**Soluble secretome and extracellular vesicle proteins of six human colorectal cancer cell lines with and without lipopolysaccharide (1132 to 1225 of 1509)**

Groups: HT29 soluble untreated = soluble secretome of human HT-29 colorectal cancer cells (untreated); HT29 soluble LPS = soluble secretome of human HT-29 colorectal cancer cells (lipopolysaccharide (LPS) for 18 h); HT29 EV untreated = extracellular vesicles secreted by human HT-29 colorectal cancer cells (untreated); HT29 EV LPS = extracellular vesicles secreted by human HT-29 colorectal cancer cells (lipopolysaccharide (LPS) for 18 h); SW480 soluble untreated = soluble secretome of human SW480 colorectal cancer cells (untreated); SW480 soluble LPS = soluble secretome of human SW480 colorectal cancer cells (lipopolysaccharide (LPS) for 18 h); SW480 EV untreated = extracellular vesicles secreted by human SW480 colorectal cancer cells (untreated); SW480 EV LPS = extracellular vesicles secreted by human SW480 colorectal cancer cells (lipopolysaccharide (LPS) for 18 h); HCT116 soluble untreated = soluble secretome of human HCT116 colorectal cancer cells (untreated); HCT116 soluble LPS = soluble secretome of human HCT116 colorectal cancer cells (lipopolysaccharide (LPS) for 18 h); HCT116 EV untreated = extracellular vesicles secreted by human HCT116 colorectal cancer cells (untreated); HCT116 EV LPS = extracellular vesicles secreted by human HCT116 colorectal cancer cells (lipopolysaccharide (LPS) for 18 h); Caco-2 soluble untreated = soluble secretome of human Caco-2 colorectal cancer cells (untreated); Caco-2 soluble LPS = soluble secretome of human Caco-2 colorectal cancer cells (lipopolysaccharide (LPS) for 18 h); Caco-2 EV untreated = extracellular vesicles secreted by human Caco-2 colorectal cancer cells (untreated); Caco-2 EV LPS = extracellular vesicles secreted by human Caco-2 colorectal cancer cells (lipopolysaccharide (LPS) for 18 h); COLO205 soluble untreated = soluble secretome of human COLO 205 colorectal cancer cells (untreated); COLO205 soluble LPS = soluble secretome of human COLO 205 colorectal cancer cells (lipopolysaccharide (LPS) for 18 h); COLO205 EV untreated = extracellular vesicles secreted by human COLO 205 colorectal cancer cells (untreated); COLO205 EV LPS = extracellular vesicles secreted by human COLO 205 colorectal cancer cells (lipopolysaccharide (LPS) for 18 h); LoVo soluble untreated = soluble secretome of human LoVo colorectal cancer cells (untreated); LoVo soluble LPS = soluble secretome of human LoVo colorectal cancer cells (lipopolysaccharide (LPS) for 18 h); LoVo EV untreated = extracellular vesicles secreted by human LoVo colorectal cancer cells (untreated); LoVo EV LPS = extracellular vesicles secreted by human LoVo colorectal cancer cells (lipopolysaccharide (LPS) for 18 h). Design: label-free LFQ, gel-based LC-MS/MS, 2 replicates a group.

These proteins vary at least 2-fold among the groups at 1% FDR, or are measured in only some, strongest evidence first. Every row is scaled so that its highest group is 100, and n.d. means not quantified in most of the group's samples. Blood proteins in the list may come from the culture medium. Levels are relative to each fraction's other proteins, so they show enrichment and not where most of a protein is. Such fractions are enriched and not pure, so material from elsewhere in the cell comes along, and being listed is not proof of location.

symbol,description,HT29 soluble untreated,HT29 soluble LPS,HT29 EV untreated,HT29 EV LPS,SW480 soluble untreated,SW480 soluble LPS,SW480 EV untreated,SW480 EV LPS,HCT116 soluble untreated,HCT116 soluble LPS,HCT116 EV untreated,HCT116 EV LPS,Caco-2 soluble untreated,Caco-2 soluble LPS,Caco-2 EV untreated,Caco-2 EV LPS,COLO205 soluble untreated,COLO205 soluble LPS,COLO205 EV untreated,COLO205 EV LPS,LoVo soluble untreated,LoVo soluble LPS,LoVo EV untreated,LoVo EV LPS
FAH,Fumarylacetoacetase,54,71,11,n.d.,50,51,19,29,n.d.,n.d.,n.d.,n.d.,55,48,n.d.,n.d.,100,91,13,n.d.,58,54,n.d.,n.d.
MBTPS1,Membrane-bound transcription factor site-1 protease,31,24,10,n.d.,38,23,n.d.,15,100,82,24,14,19,16,n.d.,n.d.,36,36,13,21,11,11,n.d.,n.d.
MYH9/ACIN1,Myosin-9,22,31,47,57,42,41,70,54,23,24,45,50,29,26,100,99,28,28,60,65,44,43,51,53
NCR3LG1,Natural cytotoxicity triggering receptor 3 ligand 1,30,27,n.d.,n.d.,13,14,n.d.,n.d.,n.d.,n.d.,n.d.,n.d.,100,75,n.d.,n.d.,10,22,n.d.,n.d.,19,19,n.d.,n.d.
HSPH1,Heat shock protein 105 kDa,74,69,59,54,100,96,73,82,69,58,32,29,42,45,24,16,88,75,51,49,19,25,15,13
ATP6V1A,V-type proton ATPase catalytic subunit A,18,15,27,27,53,60,51,52,29,28,30,24,52,48,100,79,22,14,36,31,22,24,27,30
CIRBP,Cold-inducible RNA-binding protein,13,17,n.d.,n.d.,30,25,n.d.,n.d.,98,100,n.d.,20,76,65,n.d.,n.d.,29,30,n.d.,n.d.,24,20,n.d.,n.d.
ADAM15,Disintegrin and metalloproteinase domain-containing protein 15,51,45,22,24,84,82,77,54,71,58,71,100,10,n.d.,n.d.,n.d.,n.d.,12,21,37,34,38,n.d.,n.d.
MINPP1,Multiple inositol polyphosphate phosphatase 1,23,31,n.d.,n.d.,30,44,n.d.,20,24,26,n.d.,n.d.,98,90,n.d.,n.d.,36,37,n.d.,13,73,100,23,20
VPS26A,Vacuolar protein sorting-associated protein 26A,66,56,19,19,47,48,19,25,49,42,23,17,100,78,46,56,43,31,37,38,55,64,24,18
LIN7C/LIN7A/LIN7B,Protein lin-7 homolog C,15,10,77,100,30,23,37,77,12,14,n.d.,33,31,35,39,42,7,13,18,16,17,15,21,52
LMAN1,Protein ERGIC-53,17,n.d.,51,73,44,47,30,33,17,10,n.d.,31,55,40,93,100,29,55,64,51,n.d.,n.d.,n.d.,n.d.
DDX24,ATP-dependent RNA helicase DDX24,n.d.,n.d.,n.d.,n.d.,6,n.d.,100,23,n.d.,n.d.,15,12,n.d.,n.d.,n.d.,n.d.,n.d.,n.d.,n.d.,n.d.,n.d.,n.d.,n.d.,n.d.
PSMD3,26S proteasome non-ATPase regulatory subunit 3,24,29,46,45,57,68,100,67,30,27,65,62,52,45,29,37,20,18,47,38,23,25,56,70
HMGA1,High mobility group protein HMG-I/HMG-Y,20,27,100,62,18,24,n.d.,8,12,17,34,24,n.d.,n.d.,n.d.,n.d.,30,29,23,33,48,53,14,38
EEF2,Elongation factor 2,37,33,36,33,50,41,51,47,79,67,100,75,28,22,32,28,33,28,31,29,42,44,54,59
ERH,Enhancer of rudimentary homolog,28,24,17,17,39,31,n.d.,n.d.,49,46,n.d.,14,34,100,49,n.d.,64,79,19,28,58,44,6,n.d.
TUBB6,Tubulin beta-6 chain,n.d.,n.d.,18,n.d.,12,15,78,100,n.d.,n.d.,67,42,n.d.,n.d.,n.d.,n.d.,n.d.,n.d.,n.d.,n.d.,n.d.,n.d.,n.d.,n.d.
FAM234A,Protein FAM234A,n.d.,n.d.,27,34,n.d.,n.d.,92,55,n.d.,n.d.,31,27,13,17,55,n.d.,n.d.,n.d.,62,100,n.d.,n.d.,n.d.,25
SDF2,Stromal cell-derived factor 2,n.d.,n.d.,n.d.,n.d.,n.d.,n.d.,n.d.,n.d.,n.d.,n.d.,n.d.,8,83,100,n.d.,n.d.,n.d.,7,n.d.,n.d.,13,7,n.d.,n.d.
UBA6,Ubiquitin-like modifier-activating enzyme 6,14,16,35,39,16,20,48,26,24,16,100,46,17,15,n.d.,27,15,18,48,49,n.d.,9,31,56
RPS27,Small ribosomal subunit protein eS27,17,20,83,94,42,38,23,33,29,27,84,85,36,34,43,57,24,26,66,n.d.,27,19,100,69
NDFIP2,NEDD4 family-interacting protein 2,n.d.,n.d.,10,10,n.d.,n.d.,19,26,n.d.,n.d.,n.d.,11,n.d.,n.d.,100,81,n.d.,n.d.,12,10,n.d.,n.d.,60,41
PAICS,Bifunctional phosphoribosylaminoimidazole carboxylase/phosphoribosylaminoimidazole succinocarboxamide synthetase,51,53,55,54,62,62,79,98,69,72,100,84,51,42,37,18,72,74,64,92,66,76,99,96
B4GAT1,"Beta-1,4-glucuronyltransferase 1",46,28,27,n.d.,100,98,n.d.,64,17,23,n.d.,n.d.,68,91,23,n.d.,29,65,n.d.,n.d.,30,32,10,n.d.
AHSA1,Activator of 90 kDa heat shock protein ATPase homolog 1,25,31,27,n.d.,47,51,38,47,86,100,30,42,32,20,n.d.,n.d.,42,38,13,16,71,62,45,43
SF3A1,Splicing factor 3A subunit 1,26,50,24,n.d.,61,55,36,18,52,55,25,20,38,47,9,n.d.,59,62,10,21,92,100,70,48
PLPBP,Pyridoxal phosphate homeostasis protein,20,19,12,n.d.,83,82,30,n.d.,68,76,n.d.,10,17,19,n.d.,n.d.,23,61,n.d.,n.d.,79,100,13,14
CUL2,Cullin-2,48,31,n.d.,n.d.,21,20,n.d.,19,100,88,89,55,38,33,23,23,9,17,23,n.d.,34,31,15,19
ACSL5/ACSL6,Long-chain-fatty-acid--CoA ligase 5,n.d.,n.d.,24,19,n.d.,n.d.,n.d.,n.d.,n.d.,n.d.,n.d.,n.d.,21,9,57,100,n.d.,n.d.,13,13,n.d.,n.d.,n.d.,n.d.
TOLLIP,Toll-interacting protein,40,46,40,36,13,11,40,56,9,9,30,21,17,19,43,51,28,21,41,100,23,57,30,25
CCT5,T-complex protein 1 subunit epsilon,30,42,50,42,40,42,70,75,42,39,64,57,23,20,35,32,31,29,35,36,44,49,85,100
WDR18,WD repeat-containing protein 18,n.d.,n.d.,14,16,n.d.,n.d.,44,48,n.d.,n.d.,23,21,n.d.,n.d.,48,100,n.d.,n.d.,37,69,9,12,50,49
ANG,Angiogenin,39,38,7,n.d.,17,13,n.d.,n.d.,33,42,n.d.,11,100,72,n.d.,n.d.,20,23,n.d.,n.d.,21,7,n.d.,n.d.
SNRNP70,U1 small nuclear ribonucleoprotein 70 kDa,42,26,18,9,41,39,36,24,100,72,28,11,37,58,n.d.,n.d.,75,85,15,12,56,71,32,13
CAPZA2,F-actin-capping protein subunit alpha-2,80,61,48,58,28,34,33,32,40,38,23,24,53,47,94,79,74,66,48,38,84,100,39,42
PCBD1,Pterin-4-alpha-carbinolamine dehydratase,48,45,14,16,24,28,n.d.,n.d.,43,39,n.d.,n.d.,82,100,15,n.d.,67,69,n.d.,n.d.,64,47,15,n.d.
ADA,Adenosine deaminase,n.d.,n.d.,n.d.,n.d.,27,29,10,n.d.,25,30,n.d.,n.d.,12,n.d.,100,76,n.d.,n.d.,n.d.,n.d.,16,16,n.d.,n.d.
MYG1,MYG1 exonuclease,58,54,19,21,73,76,49,32,99,95,28,15,40,33,n.d.,n.d.,69,83,29,24,79,100,28,16
TSPAN14,Tetraspanin-14,13,25,100,87,n.d.,n.d.,n.d.,n.d.,n.d.,n.d.,74,47,n.d.,n.d.,n.d.,16,n.d.,9,49,72,n.d.,n.d.,24,60
FGFR4,Fibroblast growth factor receptor 4,74,57,30,15,20,n.d.,n.d.,n.d.,14,13,n.d.,n.d.,40,29,37,50,100,84,n.d.,n.d.,n.d.,n.d.,n.d.,n.d.
CAPN1,Calpain-1 catalytic subunit,100,75,86,82,45,50,52,46,43,46,18,26,25,21,39,27,33,24,26,25,33,30,31,36
ACTL6A/ACTL6B,Actin-like protein 6A,86,71,38,62,100,87,83,83,53,59,15,30,44,27,18,28,62,70,29,52,73,86,66,53
ANKFY1,Rabankyrin-5,24,18,31,43,31,29,58,63,19,19,47,29,n.d.,24,26,41,18,n.d.,100,86,18,18,43,51
DDX19A/DDX19B,ATP-dependent RNA helicase DDX19A,n.d.,11,n.d.,33,n.d.,n.d.,30,22,18,19,32,33,40,43,59,58,n.d.,14,29,100,n.d.,13,n.d.,39
AKR1B1,Aldo-keto reductase family 1 member B1,n.d.,n.d.,n.d.,n.d.,n.d.,n.d.,n.d.,n.d.,86,100,34,12,22,13,n.d.,n.d.,n.d.,n.d.,n.d.,n.d.,n.d.,n.d.,n.d.,n.d.
SEPTIN10,Septin-10,41,34,71,94,12,12,29,50,55,44,59,54,25,26,n.d.,n.d.,34,40,100,89,17,18,n.d.,19
AP2B1,AP-2 complex subunit beta,28,36,38,42,19,20,33,33,41,39,49,43,32,27,63,62,22,19,65,100,32,35,43,65
PSMB9,Proteasome subunit beta type-9,18,n.d.,n.d.,10,37,54,n.d.,30,29,28,n.d.,31,n.d.,16,n.d.,n.d.,100,92,n.d.,n.d.,n.d.,n.d.,n.d.,n.d.
THRAP3,Thyroid hormone receptor-associated protein 3,9,12,n.d.,n.d.,n.d.,n.d.,n.d.,n.d.,66,100,n.d.,26,35,14,n.d.,n.d.,27,38,18,n.d.,34,37,n.d.,n.d.
REN,Renin,12,8,n.d.,n.d.,n.d.,n.d.,n.d.,n.d.,n.d.,n.d.,n.d.,n.d.,n.d.,n.d.,n.d.,n.d.,73,100,n.d.,n.d.,n.d.,n.d.,n.d.,n.d.
MGRN1/RNF157,E3 ubiquitin-protein ligase MGRN1,n.d.,n.d.,10,n.d.,n.d.,n.d.,13,16,n.d.,n.d.,9,19,n.d.,n.d.,100,53,n.d.,n.d.,n.d.,n.d.,n.d.,n.d.,n.d.,n.d.
RNF149,E3 ubiquitin-protein ligase RNF149,n.d.,n.d.,14,8,n.d.,n.d.,20,17,n.d.,n.d.,n.d.,n.d.,n.d.,n.d.,100,60,n.d.,n.d.,n.d.,n.d.,n.d.,n.d.,11,n.d.
RUVBL2,RuvB-like 2,38,40,55,84,42,45,80,70,33,37,92,100,25,26,41,37,30,47,98,95,25,22,64,70
PSMG1,Proteasome assembly chaperone 1,86,100,19,n.d.,26,27,13,26,28,27,45,25,n.d.,14,n.d.,n.d.,19,41,26,n.d.,36,36,n.d.,47
LRPAP1,Alpha-2-macroglobulin receptor-associated protein,14,10,n.d.,n.d.,n.d.,n.d.,n.d.,n.d.,13,14,n.d.,n.d.,80,100,n.d.,22,17,18,n.d.,n.d.,n.d.,n.d.,n.d.,n.d.
PPP5C,Serine/threonine-protein phosphatase 5,100,87,29,26,65,67,16,28,72,70,9,n.d.,33,28,46,n.d.,77,76,15,34,34,38,8,18
ACVR1B/ACVR1C,Activin receptor type-1B,18,16,n.d.,n.d.,36,41,n.d.,n.d.,n.d.,8,n.d.,n.d.,100,87,n.d.,n.d.,n.d.,n.d.,n.d.,n.d.,29,28,n.d.,n.d.
DCXR,L-xylulose reductase,10,14,15,14,72,63,n.d.,16,100,68,60,88,37,26,n.d.,n.d.,95,90,18,22,n.d.,n.d.,n.d.,31
RANBP1,Ran-specific GTPase-activating protein,85,100,66,65,23,24,15,17,32,24,17,14,45,24,n.d.,n.d.,73,76,24,10,86,89,34,36
HYOU1/TEX15,Hypoxia up-regulated protein 1,17,16,25,25,19,18,27,26,23,23,31,30,100,93,58,67,20,21,35,37,12,13,18,26
RHOC,Rho-related GTP-binding protein RhoC,n.d.,n.d.,86,100,n.d.,n.d.,n.d.,n.d.,n.d.,8,n.d.,n.d.,n.d.,n.d.,n.d.,n.d.,n.d.,n.d.,n.d.,n.d.,n.d.,n.d.,n.d.,n.d.
RPL24,Large ribosomal subunit protein eL24,n.d.,n.d.,63,51,11,15,10,19,10,18,100,75,n.d.,9,20,16,9,10,20,42,22,n.d.,31,52
GDI2,Rab GDP dissociation inhibitor beta,64,43,28,40,62,65,38,40,37,40,13,15,50,41,36,23,37,60,28,32,70,100,24,27
TOP2A,DNA topoisomerase 2-alpha,n.d.,n.d.,20,31,n.d.,n.d.,100,71,n.d.,n.d.,11,9,n.d.,n.d.,19,50,n.d.,n.d.,47,30,n.d.,7,76,95
DDX17,Probable ATP-dependent RNA helicase DDX17,20,24,39,40,33,34,54,62,22,23,47,45,32,33,69,100,30,27,60,58,49,49,81,96
HMGCS1,"Hydroxymethylglutaryl-CoA synthase, cytoplasmic",53,47,34,37,13,19,11,9,47,40,15,29,100,72,50,40,17,25,10,15,35,34,20,33
EFNA1,Ephrin-A1,100,83,8,7,45,47,n.d.,27,32,23,n.d.,50,64,93,n.d.,n.d.,25,25,n.d.,n.d.,22,12,n.d.,n.d.
EIF3C/EIF3CL,Eukaryotic translation initiation factor 3 subunit C,14,32,39,39,54,47,71,58,86,73,100,99,12,29,30,39,29,33,58,59,29,35,53,59
MYO1A,Unconventional myosin-Ia,n.d.,n.d.,n.d.,n.d.,n.d.,n.d.,n.d.,n.d.,n.d.,n.d.,n.d.,n.d.,n.d.,n.d.,100,75,n.d.,n.d.,n.d.,n.d.,n.d.,n.d.,8,17
COL6A2,Collagen alpha-2(VI) chain,n.d.,n.d.,n.d.,n.d.,n.d.,n.d.,n.d.,n.d.,88,100,n.d.,10,12,23,n.d.,n.d.,n.d.,n.d.,n.d.,n.d.,n.d.,n.d.,n.d.,n.d.
PPIH,Peptidyl-prolyl cis-trans isomerase H,39,40,7,16,36,30,n.d.,n.d.,98,100,n.d.,20,20,20,n.d.,n.d.,61,63,n.d.,n.d.,75,72,13,n.d.
DIAPH1,Protein diaphanous homolog 1,38,35,27,42,27,29,36,33,28,26,42,41,41,32,100,95,28,21,48,41,17,21,49,62
RCC2,Protein RCC2,64,82,35,31,84,85,24,8,86,87,12,15,17,38,11,n.d.,88,100,35,11,68,63,23,28
HNRNPUL2,Heterogeneous nuclear ribonucleoprotein U-like protein 2,22,26,42,47,23,26,64,42,10,13,8,13,29,30,70,96,29,28,100,69,20,28,24,47
STMN1,Stathmin,71,40,16,22,78,84,11,50,49,55,24,30,39,31,n.d.,n.d.,100,98,24,18,76,59,13,n.d.
B4GALT4,"Beta-1,4-galactosyltransferase 4",55,41,28,n.d.,14,16,n.d.,n.d.,14,15,n.d.,n.d.,100,69,39,n.d.,87,64,57,78,77,73,60,68
SH3BGRL,Adapter SH3BGRL,100,66,31,44,n.d.,n.d.,n.d.,n.d.,n.d.,n.d.,n.d.,n.d.,46,22,n.d.,n.d.,n.d.,13,n.d.,n.d.,81,76,n.d.,n.d.
GNPNAT1,Glucosamine 6-phosphate N-acetyltransferase,58,43,27,26,52,45,n.d.,14,30,29,n.d.,23,19,14,n.d.,n.d.,100,100,n.d.,n.d.,60,42,n.d.,n.d.
WASF2,Actin-binding protein WASF2,n.d.,n.d.,57,67,n.d.,n.d.,31,26,13,11,20,35,n.d.,n.d.,100,74,n.d.,13,98,78,n.d.,n.d.,36,28
CREG1,Protein CREG1,61,100,20,n.d.,21,29,n.d.,n.d.,14,13,n.d.,n.d.,85,78,n.d.,n.d.,22,25,n.d.,n.d.,47,55,n.d.,n.d.
AARS1,"Alanine--tRNA ligase, cytoplasmic",39,36,35,42,26,23,30,29,36,31,57,51,36,26,59,54,44,38,61,69,48,53,99,100
ADAM19,Disintegrin and metalloproteinase domain-containing protein 19,26,29,n.d.,n.d.,35,42,n.d.,n.d.,7,11,n.d.,n.d.,n.d.,n.d.,n.d.,n.d.,32,80,n.d.,n.d.,63,100,n.d.,n.d.
TM9SF3,Transmembrane 9 superfamily member 3,n.d.,10,28,67,n.d.,n.d.,37,20,n.d.,n.d.,14,14,n.d.,n.d.,57,100,n.d.,n.d.,42,44,n.d.,n.d.,41,61
CAPN2,Calpain-2 catalytic subunit,45,30,57,66,65,61,100,94,88,67,71,61,39,29,69,47,20,24,20,n.d.,53,51,54,49
TSPAN1,Tetraspanin-1,25,16,47,100,n.d.,n.d.,9,11,n.d.,n.d.,n.d.,n.d.,n.d.,n.d.,n.d.,n.d.,25,35,65,18,n.d.,n.d.,n.d.,n.d.
TCP1,T-complex protein 1 subunit alpha,21,28,38,35,25,28,47,42,25,25,45,45,18,18,26,32,22,20,33,31,30,35,81,100
C11orf54,Ester hydrolase C11orf54,86,64,24,18,49,44,16,n.d.,26,21,n.d.,n.d.,n.d.,n.d.,n.d.,n.d.,100,90,15,20,10,16,n.d.,n.d.
TUBG1/TUBG2,Tubulin gamma-1 chain,19,n.d.,84,99,n.d.,n.d.,64,45,12,n.d.,71,82,n.d.,n.d.,87,82,n.d.,n.d.,100,91,n.d.,26,49,78
RPN1,Dolichyl-diphosphooligosaccharide--protein glycosyltransferase subunit 1,n.d.,n.d.,37,34,n.d.,n.d.,16,12,n.d.,n.d.,20,32,n.d.,n.d.,69,100,n.d.,n.d.,16,15,n.d.,n.d.,8,15
CD81,CD81 antigen,23,20,13,15,18,18,20,18,19,23,44,30,8,8,14,14,9,10,23,29,37,29,49,100
ATP2B4,Plasma membrane calcium-transporting ATPase 4,n.d.,n.d.,n.d.,33,n.d.,n.d.,n.d.,n.d.,n.d.,n.d.,68,58,n.d.,n.d.,44,33,n.d.,n.d.,62,100,n.d.,n.d.,10,17
CD109,CD109 antigen,n.d.,n.d.,n.d.,n.d.,49,47,17,16,100,97,32,28,n.d.,n.d.,n.d.,n.d.,n.d.,n.d.,n.d.,n.d.,72,79,52,37
NPM1,Nucleophosmin,20,26,32,22,100,79,60,54,84,79,37,26,45,92,9,13,75,92,39,27,52,85,73,60